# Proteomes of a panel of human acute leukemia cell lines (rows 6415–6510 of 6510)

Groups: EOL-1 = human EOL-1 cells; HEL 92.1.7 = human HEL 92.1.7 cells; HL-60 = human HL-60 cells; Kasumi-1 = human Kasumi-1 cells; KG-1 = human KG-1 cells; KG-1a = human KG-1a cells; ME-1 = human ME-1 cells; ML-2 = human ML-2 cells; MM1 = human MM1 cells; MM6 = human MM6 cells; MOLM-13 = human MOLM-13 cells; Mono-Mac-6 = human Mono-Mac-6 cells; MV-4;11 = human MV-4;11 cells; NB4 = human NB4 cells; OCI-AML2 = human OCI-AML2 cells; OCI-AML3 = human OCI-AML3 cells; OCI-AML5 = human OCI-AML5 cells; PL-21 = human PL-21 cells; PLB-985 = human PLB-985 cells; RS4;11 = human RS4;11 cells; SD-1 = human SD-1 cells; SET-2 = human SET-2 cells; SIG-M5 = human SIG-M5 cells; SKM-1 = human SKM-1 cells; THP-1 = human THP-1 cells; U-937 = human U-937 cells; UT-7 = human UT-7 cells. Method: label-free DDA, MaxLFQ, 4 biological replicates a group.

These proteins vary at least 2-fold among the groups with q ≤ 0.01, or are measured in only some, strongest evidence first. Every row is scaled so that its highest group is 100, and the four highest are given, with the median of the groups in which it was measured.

- SELENOS, Selenoprotein S | U-937 (100), SD-1 (93), MM6 (85), SET-2 (72), median of 7 (72)
- NRDE2, Nuclear exosome regulator NRDE2 | THP-1 (100), SET-2 (90), MM1 (74), Mono-Mac-6 (66), median of 11 (61)
- SERINC3, Serine incorporator 3 | HL-60 (100), SIG-M5 (94), Kasumi-1 (94), UT-7 (87), median of 15 (68)
- TMEM59, Transmembrane protein 59 | SIG-M5 (100), MOLM-13 (71), KG-1a (69), U-937 (66), median of 13 (59)
- NHSL2, NHS-like protein 2 | U-937 (100), SKM-1 (66), MM1 (65), OCI-AML3 (57), median of 6 (57)
- ZFP92, Zinc finger protein 92 homolog | U-937 (100), PL-21 (49)
- PTBP2, Polypyrimidine tract-binding protein 2 | HEL 92.1.7 (100), SET-2 (91), UT-7 (84), RS4;11 (83), median of 6 (83)
- ZBTB14, Zinc finger and BTB domain-containing protein 14 | RS4;11 (100), OCI-AML2 (75), ME-1 (73), EOL-1 (70), median of 18 (57)
- PWWP2A, PWWP domain-containing protein 2A | ML-2 (100), PLB-985 (45)
- FAM98C, Protein FAM98C | OCI-AML5 (100), Kasumi-1 (97), THP-1 (64), OCI-AML2 (56), median of 13 (50)
- TPBG, Trophoblast glycoprotein | Kasumi-1 (100), OCI-AML2 (48), SET-2 (47), HEL 92.1.7 (42), median of 5 (47)
- PMS2, Mismatch repair endonuclease PMS2 | OCI-AML3 (100), NB4 (97), Mono-Mac-6 (90), OCI-AML2 (87), median of 26 (74)
- MTMR10, Myotubularin-related protein 10 | OCI-AML3 (100), MOLM-13 (64), MM6 (50), MV-4;11 (48), median of 5 (50)
- FAM177A1, Protein FAM177A1 | MM6 (100), UT-7 (60), MV-4;11 (51), RS4;11 (49), median of 5 (51)
- KIF1B, Kinesin-like protein KIF1B | SET-2 (100), Mono-Mac-6 (84), HEL 92.1.7 (70), UT-7 (68), median of 9 (67)
- CHST12, Carbohydrate sulfotransferase 12 | SD-1 (100), MM6 (75), PL-21 (65), NB4 (65), median of 8 (55)
- NDFIP1, NEDD4 family-interacting protein 1 | SIG-M5 (100), OCI-AML2 (56), UT-7 (56), OCI-AML5 (53), median of 7 (53)
- KDM2B, Lysine-specific demethylase 2B | ME-1 (100), RS4;11 (90), ML-2 (83), EOL-1 (79), median of 22 (64)
- CLEC12A, C-type lectin domain family 12 member A | OCI-AML2 (100), PL-21 (67), OCI-AML5 (66), EOL-1 (57), median of 5 (66)
- UBN1, Ubinuclein-1 | SD-1 (100), RS4;11 (87), EOL-1 (82), ML-2 (77), median of 20 (65)
- TMEM35B, Transmembrane protein 35B | MM1 (100), MM6 (75), ME-1 (39)
- MEST, Mesoderm-specific transcript homolog protein | PLB-985 (100), HL-60 (99), KG-1 (77), Kasumi-1 (69), median of 5 (77)
- FKBP7, Peptidyl-prolyl cis-trans isomerase FKBP7 | U-937 (100), Kasumi-1 (81), EOL-1 (71), MM1 (65), median of 9 (64)
- IDUA, Alpha-L-iduronidase | ML-2 (100), EOL-1 (80), ME-1 (78), SKM-1 (76), median of 5 (78)
- PUS10, tRNA pseudouridine synthase Pus10 | HL-60 (100), SIG-M5 (94), U-937 (85), KG-1 (85), median of 14 (69)
- AKR7A3, Aldo-keto reductase family 7 member A3 | MOLM-13 (100), U-937 (59), SKM-1 (52), OCI-AML5 (38)
- FAM117B, Protein FAM117B | SET-2 (100), MM6 (79), SIG-M5 (77), UT-7 (73), median of 11 (66)
- ZNF184, Zinc finger protein 184 | RS4;11 (100), OCI-AML3 (85), MM1 (76), Kasumi-1 (74), median of 8 (72)
- GNPTAB, N-acetylglucosamine-1-phosphotransferase subunits alpha/beta | ME-1 (100), Kasumi-1 (73), HL-60 (59), MV-4;11 (56), median of 6 (56)
- IFIH1, Interferon-induced helicase C domain-containing protein 1 | UT-7 (100), PL-21 (95), U-937 (82), SD-1 (80), median of 6 (80)
- PGK2, Phosphoglycerate kinase 2 | KG-1a (100), KG-1 (48)
- TNRC6A, Trinucleotide repeat-containing gene 6A protein | MM6 (100), UT-7 (82), OCI-AML3 (78), KG-1a (76), median of 7 (76)
- CAMKMT, Calmodulin-lysine N-methyltransferase | HEL 92.1.7 (100), SET-2 (75), KG-1 (68), NB4 (46)
- ARFRP1, ADP-ribosylation factor-related protein 1 | HL-60 (100), UT-7 (79), PL-21 (76), THP-1 (73), median of 16 (67)
- DCAF6, DDB1- and CUL4-associated factor 6 | HEL 92.1.7 (100), SKM-1 (60), SET-2 (40), OCI-AML3 (36)
- EXOC3L2, Exocyst complex component 3-like protein 2 | UT-7 (100), SET-2 (77), HEL 92.1.7 (63), KG-1 (47)
- MTURN, Maturin | HEL 92.1.7 (100), SET-2 (81), PLB-985 (43)
- PDK2, [Pyruvate dehydrogenase (acetyl-transferring)] kinase isozyme 2, mitochondrial | SKM-1 (100), Kasumi-1 (88), KG-1a (87), KG-1 (55), median of 5 (87)
- AMD1, S-adenosylmethionine decarboxylase proenzyme | UT-7 (100), SKM-1 (75), U-937 (69), SET-2 (67), median of 16 (56)
- CENPE, Centromere-associated protein E | SET-2 (100), ML-2 (84), THP-1 (74), NB4 (65), median of 9 (63)
- MAPKAP1, Target of rapamycin complex 2 subunit MAPKAP1 | SET-2 (100), NB4 (99), MM6 (84), SD-1 (73), median of 9 (70)
- PRMT6, Protein arginine N-methyltransferase 6 | THP-1 (100), KG-1a (90), HEL 92.1.7 (90), Kasumi-1 (73), median of 15 (63)
- KDM8, Bifunctional peptidase and arginyl-hydroxylase JMJD5 | KG-1a (100), ME-1 (96), EOL-1 (90), UT-7 (89), median of 12 (75)
- FGD4, FYVE, RhoGEF and PH domain-containing protein 4 | HEL 92.1.7 (100), MOLM-13 (84), U-937 (67), MM6 (53), median of 6 (53)
- OSBPL2, Oxysterol-binding protein-related protein 2 | SKM-1 (100), UT-7 (88), ME-1 (86), PL-21 (86), median of 18 (68)
- RBMX2, RNA-binding motif protein, X-linked 2 | KG-1a (100), OCI-AML2 (97), HEL 92.1.7 (90), ME-1 (80), median of 27 (63)
- MYSM1, Deubiquitinase MYSM1 | SKM-1 (100), PL-21 (84), PLB-985 (76), OCI-AML3 (74), median of 21 (65)
- RCCD1, RCC1 domain-containing protein 1 | SKM-1 (100), ML-2 (97), HEL 92.1.7 (91), KG-1a (66), median of 11 (58)
- CENPQ, Centromere protein Q | SKM-1 (100), OCI-AML2 (97), THP-1 (91), U-937 (80), median of 12 (67)
- KBTBD4, Kelch repeat and BTB domain-containing protein 4 | PLB-985 (100), ME-1 (60), OCI-AML2 (59), OCI-AML3 (54), median of 11 (51)
- UGCG, Ceramide glucosyltransferase | SIG-M5 (100), OCI-AML3 (94), MV-4;11 (94), KG-1a (86), median of 6 (86)
- SYNE1, Nesprin-1 | MM1 (100), UT-7 (94), EOL-1 (85), MOLM-13 (80), median of 26 (60)
- APBA2, Amyloid-beta A4 precursor protein-binding family A member 2 | OCI-AML3 (100), HEL 92.1.7 (61), MM6 (60), UT-7 (49)
- HOMER1, Homer protein homolog 1 | SKM-1 (100), EOL-1 (81), KG-1 (79), HEL 92.1.7 (76), median of 11 (70)
- BANP, Protein BANP | HEL 92.1.7 (100), MM1 (98), THP-1 (97), PL-21 (93), median of 18 (73)
- S1PR4, Sphingosine 1-phosphate receptor 4 | MOLM-13 (100), EOL-1 (87), MV-4;11 (63), U-937 (60), median of 8 (49)
- LACC1, Purine nucleoside phosphorylase LACC1 | SKM-1 (100), KG-1 (50)
- MPIG6B, Megakaryocyte and platelet inhibitory receptor G6b | HEL 92.1.7 (100), SET-2 (78), UT-7 (47)
- TMEM102, Transmembrane protein 102 | SD-1 (100), Kasumi-1 (66), OCI-AML2 (66), KG-1a (66), median of 5 (66)
- RMI1, RecQ-mediated genome instability protein 1 | OCI-AML3 (100), RS4;11 (98), OCI-AML2 (81), THP-1 (69), median of 13 (65)
- USP12/USP46, Ubiquitin carboxyl-terminal hydrolase 12 | Mono-Mac-6 (100), EOL-1 (46)
- PROSER2, Proline and serine-rich protein 2 | SET-2 (100), OCI-AML2 (84), UT-7 (63), OCI-AML5 (57), median of 6 (57)
- ADCK5, Uncharacterized aarF domain-containing protein kinase 5 | RS4;11 (100), KG-1 (69), EOL-1 (55), MOLM-13 (54), median of 6 (54)
- SNRK, SNF-related serine/threonine-protein kinase | U-937 (100), UT-7 (91), NB4 (69), OCI-AML5 (66), median of 9 (56)
- PARP16, Protein mono-ADP-ribosyltransferase PARP16 | HL-60 (100), KG-1 (51), KG-1a (47)
- ATN1, Atrophin-1 | MOLM-13 (100), OCI-AML3 (69), PL-21 (69), SIG-M5 (66), median of 8 (63)
- COA1, Cytochrome c oxidase assembly factor 1 homolog | HEL 92.1.7 (100), PL-21 (87), NB4 (87), SKM-1 (80), median of 15 (68)
- SLC2A6, Solute carrier family 2, facilitated glucose transporter member 6 | KG-1 (100), SKM-1 (70), SD-1 (50), NB4 (48), median of 5 (50)
- JMJD4, 2-oxoglutarate and iron-dependent oxygenase JMJD4 | U-937 (100), OCI-AML2 (96), OCI-AML3 (90), MM6 (82), median of 7 (82)
- AZIN2, Antizyme inhibitor 2 | PLB-985 (100), SET-2 (46)
- TNFRSF1A, Tumor necrosis factor receptor superfamily member 1A | ME-1 (100), Kasumi-1 (78), HL-60 (48), PLB-985 (48), median of 5 (48)
- MAP4K5, Mitogen-activated protein kinase kinase kinase kinase 5 | SET-2 (100), PLB-985 (78), PL-21 (63), MV-4;11 (62), median of 17 (56)
- FBXO9, F-box only protein 9 | ML-2 (100), PL-21 (96), U-937 (73), Mono-Mac-6 (59), median of 6 (59)
- KCTD9, BTB/POZ domain-containing protein KCTD9 | SKM-1 (100), MM6 (76), OCI-AML3 (71), OCI-AML5 (70), median of 7 (70)
- NUDT6, Nucleoside diphosphate-linked moiety X motif 6 | HL-60 (100), OCI-AML5 (52), MV-4;11 (44)
- PHKA1, Phosphorylase b kinase regulatory subunit alpha, skeletal muscle isoform | SKM-1 (100), MM1 (44)
- HDAC8, Histone deacetylase 8 | ME-1 (100), NB4 (89), HL-60 (78), U-937 (77), median of 13 (62)
- CDIN1, CDAN1-interacting nuclease 1 | SKM-1 (100), PL-21 (93), U-937 (62), UT-7 (61), median of 7 (61)
- NFATC3, Nuclear factor of activated T-cells, cytoplasmic 3 | RS4;11 (100), NB4 (94), SET-2 (90), HL-60 (83), median of 23 (66)
- NPAT, Protein NPAT | UT-7 (100), RS4;11 (91), KG-1a (87), ME-1 (85), median of 16 (76)
- RET, Proto-oncogene tyrosine-protein kinase receptor Ret | THP-1 (100), Mono-Mac-6 (73), NB4 (67), OCI-AML2 (61), median of 5 (67)
- KDM6A/UTY, Lysine-specific demethylase 6A | ME-1 (100), HEL 92.1.7 (89), UT-7 (82), SD-1 (77), median of 15 (67)
- SLCO4A1, Solute carrier organic anion transporter family member 4A1 | UT-7 (100), ME-1 (70), KG-1 (46)
- RAD54L2, Helicase ARIP4 | RS4;11 (100), THP-1 (98), NB4 (91), U-937 (88), median of 27 (70)
- MED31, Mediator of RNA polymerase II transcription subunit 31 | MOLM-13 (100), HL-60 (90), OCI-AML3 (85), U-937 (84), median of 18 (76)
- LRRC1, Leucine-rich repeat-containing protein 1 | SD-1 (100), THP-1 (94), MM6 (88), PLB-985 (49), median of 5 (88)
- TAB2, TGF-beta-activated kinase 1 and MAP3K7-binding protein 2 | SET-2 (100), KG-1a (84), UT-7 (75), MM6 (64), median of 10 (57)
- PDE3A, cGMP-inhibited 3',5'-cyclic phosphodiesterase 3A | HEL 92.1.7 (100), SET-2 (47)
- ABITRAM, Protein Abitram | SD-1 (100), MM1 (70), KG-1a (56), NB4 (52), median of 6 (52)
- NHLRC3, NHL repeat-containing protein 3 | ML-2 (100), THP-1 (73), PLB-985 (71), EOL-1 (48)
- PACS2, Phosphofurin acidic cluster sorting protein 2 | KG-1a (100), OCI-AML5 (81), OCI-AML2 (56), MV-4;11 (46)
- DAB2, Disabled homolog 2 | HEL 92.1.7 (100), SET-2 (95), ME-1 (79), KG-1a (77), median of 12 (66)
- FASTKD3, FAST kinase domain-containing protein 3, mitochondrial | PLB-985 (100), OCI-AML3 (99), SIG-M5 (86), KG-1 (83), median of 9 (74)
- COPRS, Coordinator of PRMT5 and differentiation stimulator | U-937 (100), KG-1a (73), NB4 (73), ML-2 (64), median of 8 (56)
- C14orf119, Uncharacterized protein C14orf119 | NB4 (100), U-937 (89), PLB-985 (74), Mono-Mac-6 (72), median of 11 (65)
- NPRL2, GATOR1 complex protein NPRL2 | OCI-AML2 (100), THP-1 (89), ML-2 (86), SIG-M5 (85), median of 21 (69)